Pleurotus ostreatus mycelium proteome across glucose and xylose carbon-source mixtures (1 to 254 of 509)

The white-rot oyster mushroom Pleurotus ostreatus was grown in submerged liquid culture, with glucose, xylose or two mixtures of the two as the carbon source, and mycelium was harvested in exponential growth. Glucose and xylose are the two main sugars released from lignocellulosic biomass. In fungi xylose enters central metabolism through a reductase–dehydrogenase route to xylulose and then the pentose phosphate pathway, whereas glucose feeds glycolysis directly.

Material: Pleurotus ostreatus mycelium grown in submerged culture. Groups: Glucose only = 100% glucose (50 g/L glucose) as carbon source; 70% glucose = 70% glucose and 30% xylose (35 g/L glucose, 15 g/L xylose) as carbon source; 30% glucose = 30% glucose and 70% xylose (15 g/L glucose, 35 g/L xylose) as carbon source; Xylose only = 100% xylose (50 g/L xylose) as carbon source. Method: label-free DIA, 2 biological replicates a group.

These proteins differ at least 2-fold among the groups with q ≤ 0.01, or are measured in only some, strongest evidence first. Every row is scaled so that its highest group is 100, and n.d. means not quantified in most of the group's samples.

gene_name	description	Glucose only	70% glucose	30% glucose	Xylose only
PLEOSDRAFT_161080	Bulb-type lectin domain-containing protein	3	4	12	100
PLEOSDRAFT_1040478	Phage protein	10	33	100	2
PLEOSDRAFT_1056728	L-lactate dehydrogenase (Cytochrome)	7	14	29	100
PLEOSDRAFT_160636	Carboxylic ester hydrolase	7	10	17	100
PLEOSDRAFT_170656	TcdB_toxin_midN domain-containing protein	38	73	100	5
MET3	Sulfate adenylyltransferase	5	14	6	100
PLEOSDRAFT_1055238	Glutathione S-transferase	10	8	22	100
PLEOSDRAFT_1085824	Ricin B-type lectin domain-containing protein	7	25	93	100
PLEOSDRAFT_1076619	FAD/NAD(P)-binding domain-containing protein	n.d.	n.d.	7	100
PLEOSDRAFT_1103731	IgGFc_binding domain-containing protein	11	71	100	8
PLEOSDRAFT_1101437	Carbonic anhydrase	5	10	17	100
PLEOSDRAFT_1090768	Aldedh domain-containing protein	10	12	24	100
PLEOSDRAFT_1038297	CipC protein	42	81	100	6
PLEOSDRAFT_22569	Peptide hydrolase	30	25	6	100
PLEOSDRAFT_1111900	Abhydrolase_4 domain-containing protein	10	17	57	100
PLEOSDRAFT_1045129	Complex1_LYR_dom domain-containing protein	n.d.	3	5	100
PLEOSDRAFT_1056866	Inositol-3-phosphate synthase	16	15	11	100
PLEOSDRAFT_1033314	Carbohydrate-binding module family 13 protein	42	100	21	8
PLEOSDRAFT_1087970	Aldo_ket_red domain-containing protein	13	17	35	100
PLEOSDRAFT_1071241	Formate dehydrogenase	14	20	38	100
PLEOSDRAFT_1060369	Carboxylic ester hydrolase	58	100	59	13
PLEOSDRAFT_1110655	PHB domain-containing protein	15	22	55	100
PLEOSDRAFT_1090255	MARVEL domain-containing protein	40	100	40	13
PLEOSDRAFT_1098934	PKS_ER domain-containing protein	14	27	36	100
PLEOSDRAFT_1040267	Glycoside hydrolase family 16 protein	100	79	24	10
PLEOSDRAFT_1038306	Copper radical oxidase	11	17	21	100
PLEOSDRAFT_1090897	Cystathionine gamma-lyase	11	15	12	100
PLEOSDRAFT_35990	PAP-associated domain-containing protein	21	11	35	100
PLEOSDRAFT_1095211	Thaumatin-like protein	14	13	15	100
PLEOSDRAFT_1087353	DUF1579 domain-containing protein	11	41	100	10
PLEOSDRAFT_1077302	Aldo_ket_red domain-containing protein	16	22	49	100
PLEOSDRAFT_1040870	Peptidase A1 domain-containing protein	100	49	34	10
PLEOSDRAFT_1114460	TcdB_toxin_midN domain-containing protein	27	21	16	100
PLEOSDRAFT_159983	NAD-binding protein	17	23	32	100
PLEOSDRAFT_1090792	Calmodulin	87	100	56	12
PLEOSDRAFT_1092227	Acetyl-CoA synthetase-like protein	13	21	32	100
PLEOSDRAFT_1045423	Plant-expansin-like protein	95	100	54	15
PLEOSDRAFT_152448	Aldo_ket_red domain-containing protein	16	25	39	100
PLEOSDRAFT_1105254	Glutathione S-transferase	18	27	49	100
PLEOSDRAFT_1096996	Glucosamine-6-phosphate isomerase	100	74	36	15
PLEOSDRAFT_1031764	Beta-glucosidase	25	18	18	100
PLEOSDRAFT_168595	CP2 domain-containing protein	42	83	100	15
PLEOSDRAFT_1035796	Carbohydrate-binding module family 13 protein	32	100	28	11
PLEOSDRAFT_1114616	NAD(P)-binding protein	45	100	44	17
PLEOSDRAFT_1075438	DUF4159 domain-containing protein	26	13	52	100
PLEOSDRAFT_51396	Flavodoxin-like domain-containing protein	29	16	16	100
PLEOSDRAFT_163326	Secreted protein	23	100	59	15
PLEOSDRAFT_1034376	FAD-binding FR-type domain-containing protein	100	33	31	10
PLEOSDRAFT_1087559	GPI-anchored domain-containing protein	27	17	47	100
PLEOSDRAFT_1091892	PKS_ER domain-containing protein	20	23	34	100
PLEOSDRAFT_1064593	Amino_oxidase domain-containing protein	17	20	37	100
PLEOSDRAFT_1062479	TauD domain-containing protein	39	22	19	100
PLEOSDRAFT_1088548	Peptidase_S8 domain-containing protein	100	59	29	19
PLEOSDRAFT_1055405	Peptidase A1 domain-containing protein	100	94	63	20
PLEOSDRAFT_1065295	Copper radical oxidase	100	78	71	22
PLEOSDRAFT_1090819	Catalase	20	25	27	100
PLEOSDRAFT_40761	NAD-specific glutamate dehydrogenase	24	38	38	100
PLEOSDRAFT_1095075	O-acetylhomoserine (Thiol)-lyase	40	9	23	100
PLEOSDRAFT_1090971	Phospholipase C/P1 nuclease domain-containing protein	100	72	67	21
PLEOSDRAFT_1106206	ABM domain-containing protein	n.d.	9	32	100
PLEOSDRAFT_34850	Non-ribosomal peptide synthetase	100	59	66	20
PLEOSDRAFT_1102691	CVNH domain-containing protein	100	100	38	9
PLEOSDRAFT_29772	CMD domain-containing protein	95	100	36	13
PLEOSDRAFT_1097095	Oxaloacetate acetylhydrolase	36	n.d.	18	100
PLEOSDRAFT_164929	Mucoidy inhibitor A	34	24	50	100
PLEOSDRAFT_1067159	Chitin deacetylase	21	29	21	100
PLEOSDRAFT_162749	ClpP/crotonase	24	29	33	100
PLEOSDRAFT_1109146	PKS_ER domain-containing protein	18	24	64	100
PLEOSDRAFT_1113794	GPI anchored protein	19	45	100	32
PLEOSDRAFT_1056786	Mitochondrial carrier	24	30	44	100
PLEOSDRAFT_1064574	Amino_oxidase domain-containing protein	20	17	16	100
PLEOSDRAFT_1098832	Putative GMC-oxidase	22	100	82	88
PLEOSDRAFT_1089829	M20_dimer domain-containing protein	100	91	82	26
PLEOSDRAFT_34402	Acetyl-CoA synthetase-like protein	100	95	92	27
PLEOSDRAFT_50038	GMC_OxRdtase_N domain-containing protein	21	29	28	100
PLEOSDRAFT_1062047	Macrofage activating glycoprotein	21	38	51	100
PLEOSDRAFT_1093936	NAD-binding protein	25	62	97	100
PLEOSDRAFT_1088347	Sterol carrier protein 2	28	32	34	100
PLEOSDRAFT_1067024	Isocitrate lyase	25	43	61	100
PLEOSDRAFT_1097392	Glycerol kinase	28	28	44	100
PLEOSDRAFT_1056091	Manganese lipoxygenase	25	12	12	100
PLEOSDRAFT_1093407	MFS domain-containing protein	23	30	38	100
PLEOSDRAFT_1045574	Peptidase S28	64	100	40	25
PLEOSDRAFT_1111274	DIOX_N domain-containing protein	100	75	36	16
PLEOSDRAFT_1089032	Glyco_hydro_cc domain-containing protein	20	25	47	100
PLEOSDRAFT_1074505	Zf-C2HE domain-containing protein	13	18	43	100
PLEOSDRAFT_1063593	RNA-binding domain-containing protein	22	30	32	100
PLEOSDRAFT_1057207	Chitin deacetylase	25	27	34	100
PLEOSDRAFT_1061253	Aldo_ket_red domain-containing protein	54	100	54	22
PLEOSDRAFT_1048990	FAD-binding PCMH-type domain-containing protein	23	39	100	64
PLEOSDRAFT_1052722	PLCXc domain-containing protein	61	49	100	18
PLEOSDRAFT_1069900	RRM domain-containing protein	18	41	61	100
QCR6	QCR6, subunit of the ubiquinol cytochrome-c reductase complex	80	100	61	19
PLEOSDRAFT_1078971	Extracellular metalloproteinase	15	n.d.	n.d.	100
akor3	Putative aldo-keto reductase	n.d.	13	42	100
PLEOSDRAFT_1089322	Peptidase A1 domain-containing protein	32	31	43	100
PLEOSDRAFT_1089818	Protein kinase domain-containing protein	22	94	100	31
PLEOSDRAFT_21100	Glycoside hydrolase family 31 protein	100	73	73	23
PLEOSDRAFT_172505	Skin secretory protein xP2-like	71	100	51	20
PLEOSDRAFT_1083674	F-box domain-containing protein	100	83	86	22
PLEOSDRAFT_1087470	Chromatin elongation factor SPT5	100	47	10	31
PLEOSDRAFT_1036105	BTB domain-containing protein	83	100	76	27
PLEOSDRAFT_1089609	CBM20 domain-containing protein	94	100	78	25
PLEOSDRAFT_1093149	Peptide transporter PTR2B	92	100	78	30
PLEOSDRAFT_1050656	Macrofage activating glycoprotein	30	32	44	100
PLEOSDRAFT_1108769	Glycosyltransferase family 61 protein	n.d.	n.d.	21	100
PLEOSDRAFT_1097414	NACHT domain-containing protein	100	57	23	14
PLEOSDRAFT_1090596	ATP synthase F1 subunit epsilon	69	100	56	24
PLEOSDRAFT_1057999	Thiamine thiazole synthase	20	27	n.d.	100
PLEOSDRAFT_1065683	DUF1479-domain-containing protein	30	35	34	100
PLEOSDRAFT_12005	Mitochondrial inner membrane protease subunit 2	21	17	20	100
PLEOSDRAFT_1069395	CDP-diacylglycerol--serine O-phosphatidyltransferase	21	55	69	100
PLEOSDRAFT_1049780	Isomerase YbhE	28	37	37	100
PLEOSDRAFT_157203	Zn-dependent exopeptidase	100	70	58	31
cyn1	Cyanate hydratase	37	30	54	100
PLEOSDRAFT_1110004	Alcohol oxidase	36	22	34	100
PLEOSDRAFT_1032808	Amidohydro-rel domain-containing protein	100	73	56	29
PLEOSDRAFT_1079552	HET domain-containing protein	18	29	38	100
PLEOSDRAFT_1078033	PKS_ER domain-containing protein	25	23	55	100
PLEOSDRAFT_1063536	Cation_ATPase_N domain-containing protein	14	30	n.d.	100
PLEOSDRAFT_1102733	Alpha/beta-hydrolase	32	39	46	100
PLEOSDRAFT_1095305	F-box domain-containing protein	100	60	74	21
PLEOSDRAFT_1032791	Peptide-N4-(N-acetyl-beta-glucosaminyl)asparagine amidase A	97	100	69	26
PLEOSDRAFT_1111275	N-acetylmuramoyl-L-alanine amidase domain-containing protein	100	97	72	32
PLEOSDRAFT_1087183	FAD-binding PCMH-type domain-containing protein	28	46	100	27
PLEOSDRAFT_155664	Amp dependent CoA ligase	34	36	50	100
PLEOSDRAFT_1102997	Hydroxyacid-oxoacid transhydrogenase	21	45	38	100
PLEOSDRAFT_1053021	Transket_pyr domain-containing protein	33	43	47	100
PLEOSDRAFT_1093024	Beta-glucosidase	40	39	34	100
PLEOSDRAFT_1060176	Thioredoxin domain-containing protein	29	29	35	100
PLEOSDRAFT_1114125	Glycoside hydrolase family 30 protein	84	66	100	28
PLEOSDRAFT_1062065	PSDC domain-containing protein	100	55	21	23
PLEOSDRAFT_1076282	FAD-binding PCMH-type domain-containing protein	35	52	100	42
PLEOSDRAFT_1074766	Glycoside hydrolase family 43 protein	20	n.d.	27	100
PLEOSDRAFT_1089409	Dirigent protein	100	72	66	29
PLEOSDRAFT_1092914	1-alkyl-2-acetylglycerophosphocholine esterase	91	80	100	25
PLEOSDRAFT_1064571	Peptidase A1 domain-containing protein	98	100	70	32
PLEOSDRAFT_1114476	AAA domain-containing protein	40	33	48	100
PLEOSDRAFT_1104233	Aldo_ket_red domain-containing protein	29	39	78	100
PLEOSDRAFT_1089496	Rpel repeat protein	90	100	54	21
PLEOSDRAFT_1112289	N-acetyltransferase domain-containing protein	100	79	73	33
PLEOSDRAFT_1107749	N-acetyltransferase domain-containing protein	81	100	58	34
PLEOSDRAFT_1054597	Carbohydrate-binding module family 13 protein	100	98	25	37
PLEOSDRAFT_1063015	Glycine cleavage system P protein	34	42	51	100
PLEOSDRAFT_1059932	Serine hydroxymethyltransferase	35	53	51	100
PLEOSDRAFT_1054163	PH-response transcription factor pacC/RIM101	21	17	21	100
PLEOSDRAFT_1061513	GST N-terminal domain-containing protein	36	28	76	100
PLEOSDRAFT_1089691	Aldo_ket_red domain-containing protein	31	39	40	100
PLEOSDRAFT_158506	Aldo_ket_red domain-containing protein	35	46	56	100
PLEOSDRAFT_1047807	Carboxylic ester hydrolase	45	32	30	100
PLEOSDRAFT_16419	Transaldolase	n.d.	31	27	100
PLEOSDRAFT_33052	Phosphoglycerate mutase-like protein	32	36	33	100
PLEOSDRAFT_1088526	Ribosomal protein L15	100	70	48	36
PLEOSDRAFT_1091880	RING-type E3 ubiquitin transferase	100	76	88	22
PLEOSDRAFT_1054608	Glutaredoxin domain-containing protein	23	33	37	100
PLEOSDRAFT_1087809	UBC core domain-containing protein	26	31	42	100
PLEOSDRAFT_1093866	Copper radical oxidase	32	46	54	100
PLEOSDRAFT_1040766	Enoyl-CoA hydratase	33	46	47	100
PLEOSDRAFT_1088534	Protein priA	57	49	100	28
PLEOSDRAFT_1089338	Malate synthase	36	57	66	100
PLEOSDRAFT_157468	Methyltransf_2 domain-containing protein	23	33	100	59
PLEOSDRAFT_1104435	Dihydroxy-acid dehydratase	59	33	59	100
PLEOSDRAFT_1051309	C2H2-type domain-containing protein	100	52	35	27
PLEOSDRAFT_51149	Epimerase domain-containing protein	29	57	100	64
PLEOSDRAFT_1040953	Glutathione-S-transferase	37	31	56	100
PLEOSDRAFT_1075179	Thiolase	37	43	51	100
COX5B	COX5B subunit of cytochrome c oxidase	53	100	45	29
PLEOSDRAFT_1078151	PKS_ER domain-containing protein	35	49	73	100
PLEOSDRAFT_1087899	FAS1 domain-containing protein	100	89	79	33
PLEOSDRAFT_1067505	Glycoside hydrolase family 5 protein	n.d.	n.d.	17	100
PLEOSDRAFT_1092477	Diaminopimelate epimerase-like protein	25	38	71	100
PLEOSDRAFT_1080042	PKS_ER domain-containing protein	100	90	84	37
PLEOSDRAFT_1065325	Cytochrome b5 heme-binding domain-containing protein	37	52	51	100
PLEOSDRAFT_1086797	Carbohydrate esterase family 15 protein	20	n.d.	19	100
PLEOSDRAFT_1108254	Glycoside hydrolase family 16 protein	n.d.	n.d.	23	100
PLEOSDRAFT_1053341	Glycoside hydrolase family 16 protein	41	28	82	100
PLEOSDRAFT_1057122	Glycoside hydrolase family 79 protein	31	45	54	100
PLEOSDRAFT_1034967	BTB_2 domain-containing protein	35	29	100	34
plyB	Pleurotolysin B	100	71	71	22
LACC3	Multi-copper oxidase superfamily	31	49	45	100
PLEOSDRAFT_1033113	MADS-box domain-containing protein	100	97	59	25
PLEOSDRAFT_1071633	Hydroxymethylglutaryl-CoA synthase	46	36	49	100
PLEOSDRAFT_1088056	Acetyl-CoA hydrolase	34	42	63	100
PLEOSDRAFT_1087775	Arginase	40	43	49	100
PLEOSDRAFT_1090361	Ketol-acid reductoisomerase, mitochondrial	37	49	54	100
PLEOSDRAFT_1058132	Peptidase A1 domain-containing protein	32	40	51	100
PLEOSDRAFT_1097157	PKS_ER domain-containing protein	35	50	69	100
PLEOSDRAFT_1063965	3-isopropylmalate dehydratase	38	49	68	100
PLEOSDRAFT_1088565	60S ribosomal protein L13	100	51	37	32
PLEOSDRAFT_175713	NADH dehydrogenase [ubiquinone] 1 alpha subcomplex subunit 11	32	67	51	100
PLEOSDRAFT_36687	Saccharopine dehydrogenase	35	44	48	100
PLEOSDRAFT_1085502	Heme peroxidase	27	33	100	42
PLEOSDRAFT_1078827	Methyltransf_2 domain-containing protein	42	38	58	100
PLEOSDRAFT_1074109	Phosphoglycerate mutase-like protein	100	61	46	37
PLEOSDRAFT_1061348	ADH_N domain-containing protein	36	41	67	100
PLEOSDRAFT_1047810	Beta-lactamase domain-containing protein	100	77	53	34
PLEOSDRAFT_1041848	Amidohydro_3 domain-containing protein	48	40	67	100
PLEOSDRAFT_1051881	Transket_pyr domain-containing protein	40	47	53	100
PLEOSDRAFT_1089988	Macrofage activating glycoprotein	100	89	75	34
PLEOSDRAFT_1087944	NMO domain-containing protein	24	39	45	100
PLEOSDRAFT_157698	NAD-P-binding protein	33	34	38	100
PLEOSDRAFT_1092197	Branched-chain-amino-acid aminotransferase	40	49	52	100
PLEOSDRAFT_1056414	Glycoside hydrolase family 5 protein	100	67	78	37
PLEOSDRAFT_1105670	SF3b1 domain-containing protein	100	92	83	40
PLEOSDRAFT_48354	NAD(P)-binding protein	36	48	52	100
PLEOSDRAFT_156657	DJ-1_PfpI domain-containing protein	39	43	65	100
PLEOSDRAFT_1062961	Ribonuclease T(2)	38	46	53	100
PLEOSDRAFT_1112748	DUF3971 domain-containing protein	38	40	46	100
PLEOSDRAFT_1062095	Multidrug resistance-associated ABC transporter	100	75	72	40
PLEOSDRAFT_172208	NAD(P)-binding protein	94	100	65	39
PLEOSDRAFT_1090064	NAD(P)-binding protein	36	42	50	100
PLEOSDRAFT_1092754	Gamma interferon inducible lysosomal thiol reductase	100	77	53	34
PLEOSDRAFT_1038255	Clr5 domain-containing protein	100	66	68	24
PLEOSDRAFT_1035364	Malic enzyme	42	40	61	100
LACC6	Laccase	29	30	34	100
AIM41	Altered inheritance of mitochondria protein 41	27	39	57	100
PLEOSDRAFT_1061019	Acyl-CoA dehydrogenase NM domain-like protein	42	54	52	100
PLEOSDRAFT_1113575	Protein-S-isoprenylcysteine O-methyltransferase	96	100	80	41
PLEOSDRAFT_1071657	DnaJ-X domain-containing protein	100	67	65	39
PLEOSDRAFT_1073244	RRM domain-containing protein	100	91	80	34
PLEOSDRAFT_1112600	Minor extracellular protease vpr	100	82	60	33
PLEOSDRAFT_1089682	Subtilase	100	81	63	39
PLEOSDRAFT_61779	Beta-mannosidase	29	32	52	100
PLEOSDRAFT_1093081	PAPS_reduct domain-containing protein	39	27	45	100
PLEOSDRAFT_171925	FAD-binding PCMH-type domain-containing protein	46	66	100	39
PLEOSDRAFT_49482	Mitochondrial pyruvate carrier	35	52	47	100
PLEOSDRAFT_1061756	C2 domain-containing protein	100	85	94	42
PLEOSDRAFT_1112178	NMO domain-containing protein	100	83	59	40
PLEOSDRAFT_1101307	4F5 domain-containing protein	58	100	93	24
PLEOSDRAFT_1090482	PKS_ER domain-containing protein	42	47	63	100
PLEOSDRAFT_1035754	Xylan 1,4-beta-xylosidase	93	69	100	38
PLEOSDRAFT_1091949	Cytochrome P450	36	39	100	53
PLEOSDRAFT_1088496	Phosphatidylglycerol/phosphatidylinositol transfer protein	100	94	65	40
PLEOSDRAFT_1113199	FAD_binding_3 domain-containing protein	88	86	100	38
PLEOSDRAFT_1098006	Glycoside hydrolase family 18 protein	93	91	100	36
PLEOSDRAFT_1040237	Ribosomal protein L7/L12	73	100	61	29
PLEOSDRAFT_1046493	PH domain-containing protein	87	100	72	34
PLEOSDRAFT_1033289	5-oxoprolinase	45	44	53	100
PLEOSDRAFT_1061874	Lipid droplet-associated perilipin protein	92	100	68	38
PLEOSDRAFT_1109836	MR_MLE domain-containing protein	40	50	59	100
PLEOSDRAFT_1040703	Adenosylmethionine decarboxylase	100	56	68	34
PLEOSDRAFT_1066015	Carboxypeptidase	100	84	59	35
PLEOSDRAFT_48333	Glucanase	42	55	26	100
PLEOSDRAFT_1110467	Citrate synthase	42	62	60	100
PLEOSDRAFT_1095040	Glycoside hydrolase family 5 protein	49	43	49	100
PLEOSDRAFT_1081613	Glycoside hydrolase family 3 protein	37	41	47	100
PLEOSDRAFT_1068067	Glycoside hydrolase family 79 protein	n.d.	28	34	100
PLEOSDRAFT_1101341	Peptide-N4-(N-acetyl-beta-glucosaminyl)asparagine amidase A	100	89	35	40
PLEOSDRAFT_172616	Alcohol oxidase	33	42	54	100
PLEOSDRAFT_1038239	60S ribosomal protein L3	100	68	61	41
PLEOSDRAFT_1074958	Fumarate hydratase	44	59	54	100
PLEOSDRAFT_1069175	MARVEL domain-containing protein	55	100	26	n.d.
PLEOSDRAFT_1059214	MFS general substrate transporter	100	26	n.d.	n.d.
PLEOSDRAFT_1060173	Thioredoxin domain-containing protein	52	39	43	100

Many proteins climb steadily as the xylose share rises and peak on xylose alone. These include aldo-keto reductase family members (the family that contains xylose reductases), cytochrome-linked L-lactate dehydrogenase and formate dehydrogenase. Sulfur amino acid enzymes such as sulfate adenylyltransferase (MET3) and cystathionine gamma-lyase also peak on xylose alone, though without a steady climb. The succinate dehydrogenase subunit SDH4 follows the steady trend, whereas a glycoside hydrolase family 16 protein is highest on glucose alone and falls as xylose increases.